Proteome of primary human bronchial epithelial cells treated with DZNep and infected with SARS-CoV or SARS-CoV-2 (1 to 128 of 256)

Primary normal human bronchial epithelial cells from several donors were rested in growth-factor-free basal medium. They were then pretreated with the methyltransferase-blocking drug DZNep or PBS vehicle, and mock-infected or infected with SARS-CoV or SARS-CoV-2. DZNep inhibits S-adenosylhomocysteine hydrolase, which indirectly suppresses many SAM-dependent methyltransferases, including those that cap viral RNA. Each donor contributed to every condition.

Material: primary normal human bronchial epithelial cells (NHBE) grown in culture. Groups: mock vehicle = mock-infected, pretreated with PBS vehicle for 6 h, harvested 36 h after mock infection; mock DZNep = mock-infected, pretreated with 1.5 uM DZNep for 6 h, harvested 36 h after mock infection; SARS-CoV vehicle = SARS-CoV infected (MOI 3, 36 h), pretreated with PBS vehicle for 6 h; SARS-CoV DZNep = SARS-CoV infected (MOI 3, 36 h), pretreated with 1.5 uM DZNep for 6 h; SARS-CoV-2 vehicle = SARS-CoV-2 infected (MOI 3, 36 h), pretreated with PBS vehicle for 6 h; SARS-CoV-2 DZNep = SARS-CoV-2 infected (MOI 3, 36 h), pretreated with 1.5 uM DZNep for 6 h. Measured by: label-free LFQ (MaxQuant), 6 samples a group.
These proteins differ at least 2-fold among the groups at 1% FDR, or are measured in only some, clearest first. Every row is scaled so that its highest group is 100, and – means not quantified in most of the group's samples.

Nucleoprotein (N) from Severe acute respiratory syndrome coronavirus: mock vehicle = –, mock DZNep = –, SARS-CoV vehicle = 100, SARS-CoV DZNep = 58, SARS-CoV-2 vehicle = 21, SARS-CoV-2 DZNep = 8; Normal mucosa of esophagus-specific gene 1 protein (NMES1): mock vehicle = 11, mock DZNep = 14, SARS-CoV vehicle = 55, SARS-CoV DZNep = 41, SARS-CoV-2 vehicle = 100, SARS-CoV-2 DZNep = 64; Glutamine synthetase (GLUL): mock vehicle = 8, mock DZNep = 24, SARS-CoV vehicle = 34, SARS-CoV DZNep = 79, SARS-CoV-2 vehicle = 44, SARS-CoV-2 DZNep = 100; Urokinase plasminogen activator surface receptor (PLAUR): mock vehicle = 23, mock DZNep = 35, SARS-CoV vehicle = 48, SARS-CoV DZNep = 52, SARS-CoV-2 vehicle = 100, SARS-CoV-2 DZNep = 89; Interleukin-1 alpha (IL1A): mock vehicle = 21, mock DZNep = 26, SARS-CoV vehicle = 49, SARS-CoV DZNep = 54, SARS-CoV-2 vehicle = 100, SARS-CoV-2 DZNep = 90; Dermokine (DMKN): mock vehicle = 62, mock DZNep = 95, SARS-CoV vehicle = 32, SARS-CoV DZNep = 100, SARS-CoV-2 vehicle = 14, SARS-CoV-2 DZNep = 47; Interleukin-1 beta (IL1B): mock vehicle = 15, mock DZNep = 21, SARS-CoV vehicle = 41, SARS-CoV DZNep = 40, SARS-CoV-2 vehicle = 99, SARS-CoV-2 DZNep = 100; Interleukin-36 gamma (IL36G): mock vehicle = 23, mock DZNep = 57, SARS-CoV vehicle = 49, SARS-CoV DZNep = 88, SARS-CoV-2 vehicle = 65, SARS-CoV-2 DZNep = 100; Peroxisomal acyl-coenzyme A oxidase 3 (ACOX3): mock vehicle = 51, mock DZNep = 3, SARS-CoV vehicle = 92, SARS-CoV DZNep = 67, SARS-CoV-2 vehicle = 88, SARS-CoV-2 DZNep = 100; Repetin (RPTN): mock vehicle = 39, mock DZNep = 100, SARS-CoV vehicle = 13, SARS-CoV DZNep = 93, SARS-CoV-2 vehicle = 6, SARS-CoV-2 DZNep = 51; Elafin (PI3): mock vehicle = 51, mock DZNep = 100, SARS-CoV vehicle = 38, SARS-CoV DZNep = 86, SARS-CoV-2 vehicle = 15, SARS-CoV-2 DZNep = 48; Tyrosine-protein kinase FRK (FRK): mock vehicle = 18, mock DZNep = 13, SARS-CoV vehicle = 28, SARS-CoV DZNep = 32, SARS-CoV-2 vehicle = 73, SARS-CoV-2 DZNep = 100; Elongation factor 1-alpha 2 (EEF1A2): mock vehicle = 20, mock DZNep = 47, SARS-CoV vehicle = 15, SARS-CoV DZNep = 100, SARS-CoV-2 vehicle = 16, SARS-CoV-2 DZNep = 91.
A-kinase anchor protein 12 (AKAP12): mock vehicle = 31, mock DZNep = 19, SARS-CoV vehicle = 51, SARS-CoV DZNep = 35, SARS-CoV-2 vehicle = 100, SARS-CoV-2 DZNep = 78; Intercellular adhesion molecule 1 (ICAM1): mock vehicle = 18, mock DZNep = 23, SARS-CoV vehicle = 48, SARS-CoV DZNep = 43, SARS-CoV-2 vehicle = 100, SARS-CoV-2 DZNep = 80; Copper chaperone for superoxide dismutase (CCS): mock vehicle = 100, mock DZNep = 98, SARS-CoV vehicle = 94, SARS-CoV DZNep = 82, SARS-CoV-2 vehicle = 70, SARS-CoV-2 DZNep = 22; Acyl-CoA 6-desaturase (FADS2): mock vehicle = 78, mock DZNep = 38, SARS-CoV vehicle = 77, SARS-CoV DZNep = 33, SARS-CoV-2 vehicle = 100, SARS-CoV-2 DZNep = 46; Plasminogen activator inhibitor 1 (SERPINE1): mock vehicle = 45, mock DZNep = 24, SARS-CoV vehicle = 79, SARS-CoV DZNep = 49, SARS-CoV-2 vehicle = 100, SARS-CoV-2 DZNep = 69; Retinoic acid-induced protein 3 (GPRC5A): mock vehicle = 26, mock DZNep = 40, SARS-CoV vehicle = 60, SARS-CoV DZNep = 70, SARS-CoV-2 vehicle = 100, SARS-CoV-2 DZNep = 98; Desmoglein-2 (DSG2): mock vehicle = 44, mock DZNep = 34, SARS-CoV vehicle = 68, SARS-CoV DZNep = 42, SARS-CoV-2 vehicle = 100, SARS-CoV-2 DZNep = 63; Ly6/PLAUR domain-containing protein 3 (LYPD3): mock vehicle = 79, mock DZNep = 100, SARS-CoV vehicle = 54, SARS-CoV DZNep = 70, SARS-CoV-2 vehicle = 27, SARS-CoV-2 DZNep = 40; Protein S100-P (S100P): mock vehicle = 15, mock DZNep = 25, SARS-CoV vehicle = 59, SARS-CoV DZNep = 70, SARS-CoV-2 vehicle = 76, SARS-CoV-2 DZNep = 100; Protein mab-21-like 4 (MAB21L4): mock vehicle = 11, mock DZNep = 39, SARS-CoV vehicle = 45, SARS-CoV DZNep = 68, SARS-CoV-2 vehicle = 51, SARS-CoV-2 DZNep = 100; Ribosome biogenesis protein NOP53 (NOP53): mock vehicle = 31, mock DZNep = 89, SARS-CoV vehicle = 29, SARS-CoV DZNep = 64, SARS-CoV-2 vehicle = 38, SARS-CoV-2 DZNep = 100; Mucin-1 (MUC1): mock vehicle = 16, mock DZNep = 44, SARS-CoV vehicle = 66, SARS-CoV DZNep = 90, SARS-CoV-2 vehicle = 92, SARS-CoV-2 DZNep = 100; Interleukin-36 receptor antagonist protein (IL36RN): mock vehicle = 16, mock DZNep = 49, SARS-CoV vehicle = 48, SARS-CoV DZNep = 100, SARS-CoV-2 vehicle = 30, SARS-CoV-2 DZNep = 62.
Receptor-type tyrosine-protein phosphatase F (PTPRF): mock vehicle = 100, mock DZNep = 95, SARS-CoV vehicle = 80, SARS-CoV DZNep = 77, SARS-CoV-2 vehicle = 43, SARS-CoV-2 DZNep = 46; Protocadherin-1 (PCDH1): mock vehicle = 25, mock DZNep = 31, SARS-CoV vehicle = 39, SARS-CoV DZNep = 42, SARS-CoV-2 vehicle = 84, SARS-CoV-2 DZNep = 100; Complement C3 (C3): mock vehicle = 14, mock DZNep = 16, SARS-CoV vehicle = 39, SARS-CoV DZNep = 27, SARS-CoV-2 vehicle = 100, SARS-CoV-2 DZNep = 52; Decreased expression in renal and prostate cancer protein (DERPC): mock vehicle = 44, mock DZNep = 76, SARS-CoV vehicle = 39, SARS-CoV DZNep = 99, SARS-CoV-2 vehicle = 48, SARS-CoV-2 DZNep = 100; CD81 antigen (CD81): mock vehicle = 76, mock DZNep = 100, SARS-CoV vehicle = 31, SARS-CoV DZNep = 64, SARS-CoV-2 vehicle = 44, SARS-CoV-2 DZNep = 44; Carbonic anhydrase 12 (CA12): mock vehicle = 83, mock DZNep = 100, SARS-CoV vehicle = 30, SARS-CoV DZNep = 22, SARS-CoV-2 vehicle = 18, SARS-CoV-2 DZNep = 13; Gamma-aminobutyric acid receptor-associated protein (GABARAP): mock vehicle = 100, mock DZNep = 64, SARS-CoV vehicle = 42, SARS-CoV DZNep = 29, SARS-CoV-2 vehicle = 32, SARS-CoV-2 DZNep = 26; 11-beta-hydroxysteroid dehydrogenase 1 (HSD11B1): mock vehicle = 36, mock DZNep = 26, SARS-CoV vehicle = 77, SARS-CoV DZNep = 38, SARS-CoV-2 vehicle = 100, SARS-CoV-2 DZNep = 52; EGF domain-specific O-linked N-acetylglucosamine transferase (EOGT): mock vehicle = 100, mock DZNep = 85, SARS-CoV vehicle = 61, SARS-CoV DZNep = 39, SARS-CoV-2 vehicle = 46, SARS-CoV-2 DZNep = 37; Uroplakin-3b-like protein 2 (UPK3BL2/UPK3BL1): mock vehicle = 49, mock DZNep = 100, SARS-CoV vehicle = 41, SARS-CoV DZNep = 76, SARS-CoV-2 vehicle = 24, SARS-CoV-2 DZNep = 58; Inhibin beta A chain (INHBA): mock vehicle = 35, mock DZNep = 38, SARS-CoV vehicle = 50, SARS-CoV DZNep = 62, SARS-CoV-2 vehicle = 86, SARS-CoV-2 DZNep = 100; Kallikrein-10 (KLK10): mock vehicle = 25, mock DZNep = 79, SARS-CoV vehicle = 42, SARS-CoV DZNep = 87, SARS-CoV-2 vehicle = 43, SARS-CoV-2 DZNep = 100; Teneurin-2 (TENM2): mock vehicle = 100, mock DZNep = 45, SARS-CoV vehicle = 39, SARS-CoV DZNep = 30, SARS-CoV-2 vehicle = 30, SARS-CoV-2 DZNep = 23.
Gap junction beta-2 protein (GJB2): mock vehicle = 93, mock DZNep = 100, SARS-CoV vehicle = 23, SARS-CoV DZNep = 65, SARS-CoV-2 vehicle = 35, SARS-CoV-2 DZNep = 45; Keratin, type II cytoskeletal 8 (KRT8): mock vehicle = 47, mock DZNep = 63, SARS-CoV vehicle = 73, SARS-CoV DZNep = 79, SARS-CoV-2 vehicle = 94, SARS-CoV-2 DZNep = 100; Sterile alpha motif domain-containing protein 9 (SAMD9): mock vehicle = 33, mock DZNep = 56, SARS-CoV vehicle = 67, SARS-CoV DZNep = 85, SARS-CoV-2 vehicle = 73, SARS-CoV-2 DZNep = 100; Plasminogen activator inhibitor 2 (SERPINB2): mock vehicle = 35, mock DZNep = 63, SARS-CoV vehicle = 68, SARS-CoV DZNep = 86, SARS-CoV-2 vehicle = 94, SARS-CoV-2 DZNep = 100; Inositol polyphosphate 4-phosphatase type II (INPP4B): mock vehicle = 58, mock DZNep = 46, SARS-CoV vehicle = 88, SARS-CoV DZNep = 65, SARS-CoV-2 vehicle = 100, SARS-CoV-2 DZNep = 67; Protein FAM3C (FAM3C): mock vehicle = 48, mock DZNep = 42, SARS-CoV vehicle = 77, SARS-CoV DZNep = 59, SARS-CoV-2 vehicle = 100, SARS-CoV-2 DZNep = 66; Rho guanine nucleotide exchange factor 10-like protein (ARHGEF10L): mock vehicle = 26, mock DZNep = 53, SARS-CoV vehicle = 56, SARS-CoV DZNep = 79, SARS-CoV-2 vehicle = 85, SARS-CoV-2 DZNep = 100; Urokinase-type plasminogen activator (PLAU): mock vehicle = 45, mock DZNep = 43, SARS-CoV vehicle = 76, SARS-CoV DZNep = 68, SARS-CoV-2 vehicle = 100, SARS-CoV-2 DZNep = 81; Keratin, type I cytoskeletal 18 (KRT18): mock vehicle = 46, mock DZNep = 62, SARS-CoV vehicle = 71, SARS-CoV DZNep = 83, SARS-CoV-2 vehicle = 85, SARS-CoV-2 DZNep = 100; Neutrophil gelatinase-associated lipocalin (LCN2): mock vehicle = 31, mock DZNep = 24, SARS-CoV vehicle = 91, SARS-CoV DZNep = 39, SARS-CoV-2 vehicle = 100, SARS-CoV-2 DZNep = 48; Carboxypeptidase A4 (CPA4): mock vehicle = 70, mock DZNep = 100, SARS-CoV vehicle = 50, SARS-CoV DZNep = 97, SARS-CoV-2 vehicle = 33, SARS-CoV-2 DZNep = 55; Nucleolar GTP-binding protein 2 (GNL2): mock vehicle = 54, mock DZNep = 79, SARS-CoV vehicle = 37, SARS-CoV DZNep = 71, SARS-CoV-2 vehicle = 33, SARS-CoV-2 DZNep = 100; E3 ubiquitin-protein ligase SMURF2 (SMURF2): mock vehicle = 51, mock DZNep = 24, SARS-CoV vehicle = 53, SARS-CoV DZNep = 40, SARS-CoV-2 vehicle = 100, SARS-CoV-2 DZNep = 45.
Dystonin (DST): mock vehicle = 100, mock DZNep = 79, SARS-CoV vehicle = 56, SARS-CoV DZNep = 55, SARS-CoV-2 vehicle = 44, SARS-CoV-2 DZNep = 52; Disintegrin and metalloproteinase domain-containing protein 8 (ADAM8): mock vehicle = 27, mock DZNep = 23, SARS-CoV vehicle = 42, SARS-CoV DZNep = 31, SARS-CoV-2 vehicle = 100, SARS-CoV-2 DZNep = 30; Retinaldehyde dehydrogenase 3 (ALDH1A3): mock vehicle = 35, mock DZNep = 46, SARS-CoV vehicle = 80, SARS-CoV DZNep = 84, SARS-CoV-2 vehicle = 100, SARS-CoV-2 DZNep = 97; Neuroguidin (NGDN): mock vehicle = 61, mock DZNep = 36, SARS-CoV vehicle = 42, SARS-CoV DZNep = 52, SARS-CoV-2 vehicle = 82, SARS-CoV-2 DZNep = 100; Heme oxygenase 1 (HMOX1): mock vehicle = 28, mock DZNep = 43, SARS-CoV vehicle = 39, SARS-CoV DZNep = 100, SARS-CoV-2 vehicle = 54, SARS-CoV-2 DZNep = 99; Tensin-4 (TNS4): mock vehicle = 100, mock DZNep = 69, SARS-CoV vehicle = 70, SARS-CoV DZNep = 55, SARS-CoV-2 vehicle = 43, SARS-CoV-2 DZNep = 48; Tumor necrosis factor alpha-induced protein 2 (TNFAIP2): mock vehicle = 29, mock DZNep = 59, SARS-CoV vehicle = 46, SARS-CoV DZNep = 82, SARS-CoV-2 vehicle = 64, SARS-CoV-2 DZNep = 100; Protein ARK2N (ARK2N): mock vehicle = 37, mock DZNep = 44, SARS-CoV vehicle = 52, SARS-CoV DZNep = 67, SARS-CoV-2 vehicle = 75, SARS-CoV-2 DZNep = 100; Fatty acid-binding protein 5 (FABP5): mock vehicle = 82, mock DZNep = 100, SARS-CoV vehicle = 53, SARS-CoV DZNep = 66, SARS-CoV-2 vehicle = 38, SARS-CoV-2 DZNep = 55; Cornulin (CRNN): mock vehicle = 56, mock DZNep = 69, SARS-CoV vehicle = 46, SARS-CoV DZNep = 100, SARS-CoV-2 vehicle = 20, SARS-CoV-2 DZNep = 70; MKI67 FHA domain-interacting nucleolar phosphoprotein (NIFK): mock vehicle = 66, mock DZNep = 100, SARS-CoV vehicle = 50, SARS-CoV DZNep = 73, SARS-CoV-2 vehicle = 42, SARS-CoV-2 DZNep = 90; Merlin (NF2): mock vehicle = 39, mock DZNep = 79, SARS-CoV vehicle = 53, SARS-CoV DZNep = 94, SARS-CoV-2 vehicle = 51, SARS-CoV-2 DZNep = 100; Microtubule cross-linking factor 1 (MTCL1): mock vehicle = 33, mock DZNep = 52, SARS-CoV vehicle = 100, SARS-CoV DZNep = 90, SARS-CoV-2 vehicle = 50, SARS-CoV-2 DZNep = 37.
Protein N-terminal asparagine amidohydrolase (NTAN1): mock vehicle = 100, mock DZNep = 62, SARS-CoV vehicle = 49, SARS-CoV DZNep = 62, SARS-CoV-2 vehicle = 39, SARS-CoV-2 DZNep = 23; Ferroxidase HEPHL1 (HEPHL1): mock vehicle = 41, mock DZNep = 55, SARS-CoV vehicle = 75, SARS-CoV DZNep = 87, SARS-CoV-2 vehicle = 100, SARS-CoV-2 DZNep = 95; Protein-tyrosine kinase 2-beta (PTK2B): mock vehicle = 41, mock DZNep = 40, SARS-CoV vehicle = 64, SARS-CoV DZNep = 54, SARS-CoV-2 vehicle = 100, SARS-CoV-2 DZNep = 69; Peroxidasin homolog (PXDN): mock vehicle = 49, mock DZNep = 58, SARS-CoV vehicle = 84, SARS-CoV DZNep = 80, SARS-CoV-2 vehicle = 100, SARS-CoV-2 DZNep = 80; Choline transporter-like protein 1 (SLC44A1): mock vehicle = 100, mock DZNep = 83, SARS-CoV vehicle = 81, SARS-CoV DZNep = 78, SARS-CoV-2 vehicle = 52, SARS-CoV-2 DZNep = 44; Partitioning defective 6 homolog beta (PARD6B): mock vehicle = 32, mock DZNep = 33, SARS-CoV vehicle = 68, SARS-CoV DZNep = 62, SARS-CoV-2 vehicle = 100, SARS-CoV-2 DZNep = 55; Protein CutA (CUTA): mock vehicle = 100, mock DZNep = 65, SARS-CoV vehicle = 63, SARS-CoV DZNep = 47, SARS-CoV-2 vehicle = 32, SARS-CoV-2 DZNep = 48; Lipolysis-stimulated lipoprotein receptor (LSR): mock vehicle = 50, mock DZNep = 57, SARS-CoV vehicle = 73, SARS-CoV DZNep = 71, SARS-CoV-2 vehicle = 100, SARS-CoV-2 DZNep = 91; Integrin beta-8 (ITGB8): mock vehicle = 37, mock DZNep = 44, SARS-CoV vehicle = 66, SARS-CoV DZNep = 60, SARS-CoV-2 vehicle = 100, SARS-CoV-2 DZNep = 69; Choline transporter-like protein 2 (SLC44A2): mock vehicle = 47, mock DZNep = 67, SARS-CoV vehicle = 72, SARS-CoV DZNep = 100, SARS-CoV-2 vehicle = 93, SARS-CoV-2 DZNep = 85; Lactadherin (MFGE8): mock vehicle = 100, mock DZNep = 77, SARS-CoV vehicle = 78, SARS-CoV DZNep = 76, SARS-CoV-2 vehicle = 71, SARS-CoV-2 DZNep = 46; Neurogenic locus notch homolog protein 1 (NOTCH1): mock vehicle = 100, mock DZNep = 66, SARS-CoV vehicle = 48, SARS-CoV DZNep = 51, SARS-CoV-2 vehicle = 42, SARS-CoV-2 DZNep = 43; Sodium/potassium-transporting ATPase subunit beta-3 (ATP1B3): mock vehicle = 70, mock DZNep = 100, SARS-CoV vehicle = 64, SARS-CoV DZNep = 55, SARS-CoV-2 vehicle = 42, SARS-CoV-2 DZNep = 69.
Adipogenesis regulatory factor (ADIRF): mock vehicle = 32, mock DZNep = 35, SARS-CoV vehicle = 53, SARS-CoV DZNep = 59, SARS-CoV-2 vehicle = 85, SARS-CoV-2 DZNep = 100; Calcium-regulated heat-stable protein 1 (CARHSP1): mock vehicle = 86, mock DZNep = 83, SARS-CoV vehicle = 100, SARS-CoV DZNep = 78, SARS-CoV-2 vehicle = 59, SARS-CoV-2 DZNep = 45; Programmed cell death 1 ligand 1 (CD274): mock vehicle = 43, mock DZNep = 41, SARS-CoV vehicle = 59, SARS-CoV DZNep = 45, SARS-CoV-2 vehicle = 100, SARS-CoV-2 DZNep = 65; Gamma-tubulin complex component 3 (TUBGCP3): mock vehicle = 100, mock DZNep = 77, SARS-CoV vehicle = 82, SARS-CoV DZNep = 77, SARS-CoV-2 vehicle = 70, SARS-CoV-2 DZNep = 31; Calcium-activated chloride channel regulator 2 (CLCA2): mock vehicle = 100, mock DZNep = 73, SARS-CoV vehicle = 62, SARS-CoV DZNep = 45, SARS-CoV-2 vehicle = 45, SARS-CoV-2 DZNep = 37; Transgelin (TAGLN): mock vehicle = 48, mock DZNep = 56, SARS-CoV vehicle = 62, SARS-CoV DZNep = 55, SARS-CoV-2 vehicle = 100, SARS-CoV-2 DZNep = 88; A disintegrin and metalloproteinase with thrombospondin motifs 1 (ADAMTS1): mock vehicle = 100, mock DZNep = 69, SARS-CoV vehicle = 73, SARS-CoV DZNep = 66, SARS-CoV-2 vehicle = 66, SARS-CoV-2 DZNep = 46; Fibroblast growth factor-binding protein 1 (FGFBP1): mock vehicle = 68, mock DZNep = 100, SARS-CoV vehicle = 37, SARS-CoV DZNep = 61, SARS-CoV-2 vehicle = 51, SARS-CoV-2 DZNep = 55; SH3 domain-containing kinase-binding protein 1 (SH3KBP1): mock vehicle = 43, mock DZNep = 53, SARS-CoV vehicle = 80, SARS-CoV DZNep = 66, SARS-CoV-2 vehicle = 100, SARS-CoV-2 DZNep = 89; Transmembrane protein 245 (TMEM245): mock vehicle = 27, mock DZNep = 49, SARS-CoV vehicle = 38, SARS-CoV DZNep = 11, SARS-CoV-2 vehicle = 52, SARS-CoV-2 DZNep = 100; Prolow-density lipoprotein receptor-related protein 1 (LRP1): mock vehicle = 100, mock DZNep = 73, SARS-CoV vehicle = 77, SARS-CoV DZNep = 56, SARS-CoV-2 vehicle = 70, SARS-CoV-2 DZNep = 46; Calsyntenin-1 (CLSTN1): mock vehicle = 33, mock DZNep = 31, SARS-CoV vehicle = 56, SARS-CoV DZNep = 49, SARS-CoV-2 vehicle = 100, SARS-CoV-2 DZNep = 59; Proton-coupled zinc antiporter SLC30A1 (SLC30A1): mock vehicle = 83, mock DZNep = 100, SARS-CoV vehicle = 65, SARS-CoV DZNep = 70, SARS-CoV-2 vehicle = 44, SARS-CoV-2 DZNep = 64.
Syndecan-1 (SDC1): mock vehicle = 81, mock DZNep = 100, SARS-CoV vehicle = 52, SARS-CoV DZNep = 60, SARS-CoV-2 vehicle = 41, SARS-CoV-2 DZNep = 52; Programmed cell death protein 4 (PDCD4): mock vehicle = 100, mock DZNep = 78, SARS-CoV vehicle = 77, SARS-CoV DZNep = 70, SARS-CoV-2 vehicle = 43, SARS-CoV-2 DZNep = 46; Protein NDRG2 (NDRG2): mock vehicle = 27, mock DZNep = 54, SARS-CoV vehicle = 68, SARS-CoV DZNep = 100, SARS-CoV-2 vehicle = 61, SARS-CoV-2 DZNep = 91; Ubiquitin-like protein NEDD8 (NEDD8): mock vehicle = 43, mock DZNep = 35, SARS-CoV vehicle = 67, SARS-CoV DZNep = 85, SARS-CoV-2 vehicle = 100, SARS-CoV-2 DZNep = 98; Growth/differentiation factor 15 (GDF15): mock vehicle = 27, mock DZNep = 50, SARS-CoV vehicle = 56, SARS-CoV DZNep = 63, SARS-CoV-2 vehicle = 64, SARS-CoV-2 DZNep = 100; Cap-specific mRNA (nucleoside-2'-O-)-methyltransferase 2 (CMTR2): mock vehicle = 52, mock DZNep = 86, SARS-CoV vehicle = 47, SARS-CoV DZNep = 98, SARS-CoV-2 vehicle = 55, SARS-CoV-2 DZNep = 100; Cdc42 effector protein 1 (CDC42EP1): mock vehicle = 45, mock DZNep = 72, SARS-CoV vehicle = 65, SARS-CoV DZNep = 95, SARS-CoV-2 vehicle = 86, SARS-CoV-2 DZNep = 100; Zinc finger protein castor homolog 1 (CASZ1): mock vehicle = 49, mock DZNep = 100, SARS-CoV vehicle = 52, SARS-CoV DZNep = 94, SARS-CoV-2 vehicle = 37, SARS-CoV-2 DZNep = 63; Polypeptide N-acetylgalactosaminyltransferase 5 (GALNT5): mock vehicle = 50, mock DZNep = 40, SARS-CoV vehicle = 95, SARS-CoV DZNep = 65, SARS-CoV-2 vehicle = 100, SARS-CoV-2 DZNep = 65; Retinol dehydrogenase 13 (RDH13): mock vehicle = 45, mock DZNep = 81, SARS-CoV vehicle = 64, SARS-CoV DZNep = 100, SARS-CoV-2 vehicle = 47, SARS-CoV-2 DZNep = 87; Putative hydroxypyruvate isomerase (HYI): mock vehicle = 100, mock DZNep = 59, SARS-CoV vehicle = 80, SARS-CoV DZNep = 56, SARS-CoV-2 vehicle = 54, SARS-CoV-2 DZNep = 37; Kallikrein-6 (KLK6): mock vehicle = 20, mock DZNep = 46, SARS-CoV vehicle = 73, SARS-CoV DZNep = 100, SARS-CoV-2 vehicle = 82, SARS-CoV-2 DZNep = 89; Semaphorin-3A (SEMA3A): mock vehicle = 39, mock DZNep = 48, SARS-CoV vehicle = 85, SARS-CoV DZNep = 67, SARS-CoV-2 vehicle = 100, SARS-CoV-2 DZNep = 61.
Annexin A9 (ANXA9): mock vehicle = 23, mock DZNep = 69, SARS-CoV vehicle = 54, SARS-CoV DZNep = 100, SARS-CoV-2 vehicle = 52, SARS-CoV-2 DZNep = 100; Prothymosin alpha (PTMA): mock vehicle = 100, mock DZNep = 59, SARS-CoV vehicle = 46, SARS-CoV DZNep = 34, SARS-CoV-2 vehicle = 25, SARS-CoV-2 DZNep = 45; von Willebrand factor A domain-containing protein 5A (VWA5A): mock vehicle = 100, mock DZNep = 97, SARS-CoV vehicle = 76, SARS-CoV DZNep = 70, SARS-CoV-2 vehicle = 49, SARS-CoV-2 DZNep = 49; Lymphocyte antigen 6D (LY6D): mock vehicle = 58, mock DZNep = 100, SARS-CoV vehicle = 67, SARS-CoV DZNep = 79, SARS-CoV-2 vehicle = 34, SARS-CoV-2 DZNep = 35; Transient receptor potential cation channel subfamily M member 6 (TRPM6): mock vehicle = 51, mock DZNep = 65, SARS-CoV vehicle = 100, SARS-CoV DZNep = 66, SARS-CoV-2 vehicle = 75, SARS-CoV-2 DZNep = 27; Glypican-1 (GPC1): mock vehicle = 90, mock DZNep = 100, SARS-CoV vehicle = 56, SARS-CoV DZNep = 66, SARS-CoV-2 vehicle = 47, SARS-CoV-2 DZNep = 61; Sulfhydryl oxidase 1 (QSOX1): mock vehicle = 37, mock DZNep = 84, SARS-CoV vehicle = 79, SARS-CoV DZNep = 100, SARS-CoV-2 vehicle = 85, SARS-CoV-2 DZNep = 74; Chondroitin sulfate proteoglycan 4 (CSPG4): mock vehicle = 100, mock DZNep = 87, SARS-CoV vehicle = 51, SARS-CoV DZNep = 75, SARS-CoV-2 vehicle = 44, SARS-CoV-2 DZNep = 71; Hydroxycarboxylic acid receptor 3 (HCAR3/HCAR2): mock vehicle = 31, mock DZNep = 44, SARS-CoV vehicle = 63, SARS-CoV DZNep = 48, SARS-CoV-2 vehicle = 100, SARS-CoV-2 DZNep = 85; ORF9b protein (9b) from Severe acute respiratory syndrome coronavirus 2: mock vehicle = –, mock DZNep = –, SARS-CoV vehicle = 26, SARS-CoV DZNep = 53, SARS-CoV-2 vehicle = 92, SARS-CoV-2 DZNep = 100; Proline and serine-rich protein 2 (PROSER2): mock vehicle = 49, mock DZNep = 72, SARS-CoV vehicle = 57, SARS-CoV DZNep = 84, SARS-CoV-2 vehicle = 79, SARS-CoV-2 DZNep = 100; Uncharacterized protein C6orf132 (C6orf132): mock vehicle = 47, mock DZNep = 67, SARS-CoV vehicle = 84, SARS-CoV DZNep = 96, SARS-CoV-2 vehicle = 95, SARS-CoV-2 DZNep = 100; NPC intracellular cholesterol transporter 2 (NPC2): mock vehicle = 54, mock DZNep = 49, SARS-CoV vehicle = 66, SARS-CoV DZNep = 93, SARS-CoV-2 vehicle = 100, SARS-CoV-2 DZNep = 97.
Epithelial splicing regulatory protein 2 (ESRP2): mock vehicle = 41, mock DZNep = 62, SARS-CoV vehicle = 85, SARS-CoV DZNep = 100, SARS-CoV-2 vehicle = 69, SARS-CoV-2 DZNep = 78; Protein LRATD2 (LRATD2): mock vehicle = 38, mock DZNep = 53, SARS-CoV vehicle = 72, SARS-CoV DZNep = 88, SARS-CoV-2 vehicle = 89, SARS-CoV-2 DZNep = 100; Coiled-coil domain-containing protein 134 (CCDC134): mock vehicle = 47, mock DZNep = 42, SARS-CoV vehicle = 63, SARS-CoV DZNep = 54, SARS-CoV-2 vehicle = 85, SARS-CoV-2 DZNep = 100; Cerebral cavernous malformations 2 protein (CCM2): mock vehicle = 100, mock DZNep = 65, SARS-CoV vehicle = 83, SARS-CoV DZNep = 72, SARS-CoV-2 vehicle = 72, SARS-CoV-2 DZNep = 45; Cdc42 effector protein 2 (CDC42EP2): mock vehicle = 48, mock DZNep = 71, SARS-CoV vehicle = 80, SARS-CoV DZNep = 71, SARS-CoV-2 vehicle = 99, SARS-CoV-2 DZNep = 100; Protein Shroom3 (SHROOM3): mock vehicle = 40, mock DZNep = 90, SARS-CoV vehicle = 55, SARS-CoV DZNep = 94, SARS-CoV-2 vehicle = 56, SARS-CoV-2 DZNep = 100; Serum amyloid A-1 protein (SAA1): mock vehicle = 32, mock DZNep = 59, SARS-CoV vehicle = 71, SARS-CoV DZNep = 98, SARS-CoV-2 vehicle = 67, SARS-CoV-2 DZNep = 100; Ferritin light chain (FTL): mock vehicle = 76, mock DZNep = 100, SARS-CoV vehicle = 60, SARS-CoV DZNep = 81, SARS-CoV-2 vehicle = 47, SARS-CoV-2 DZNep = 51; Interferon-stimulated gene 20 kDa protein (ISG20): mock vehicle = 51, mock DZNep = 38, SARS-CoV vehicle = 72, SARS-CoV DZNep = 53, SARS-CoV-2 vehicle = 100, SARS-CoV-2 DZNep = 69; GTP-binding protein 4 (GTPBP4): mock vehicle = 63, mock DZNep = 100, SARS-CoV vehicle = 60, SARS-CoV DZNep = 54, SARS-CoV-2 vehicle = 44, SARS-CoV-2 DZNep = 63; Tubulointerstitial nephritis antigen-like (TINAGL1): mock vehicle = 55, mock DZNep = 47, SARS-CoV vehicle = 79, SARS-CoV DZNep = 59, SARS-CoV-2 vehicle = 100, SARS-CoV-2 DZNep = 67.

Infection raises inflammatory and tissue-remodelling proteins such as IL1A, ICAM1, PLAUR, SERPINE1 and complement C3, most strongly in vehicle-treated SARS-CoV-2-infected cells. Viral nucleoprotein is highest in SARS-CoV-infected cells and lower with DZNep under both viruses. Epidermal-type differentiation proteins such as dermokine, repetin and elafin are relatively higher in DZNep-treated groups. The values were normalized for donor effects. The six replicates per group come from four donors, so they are not all independent.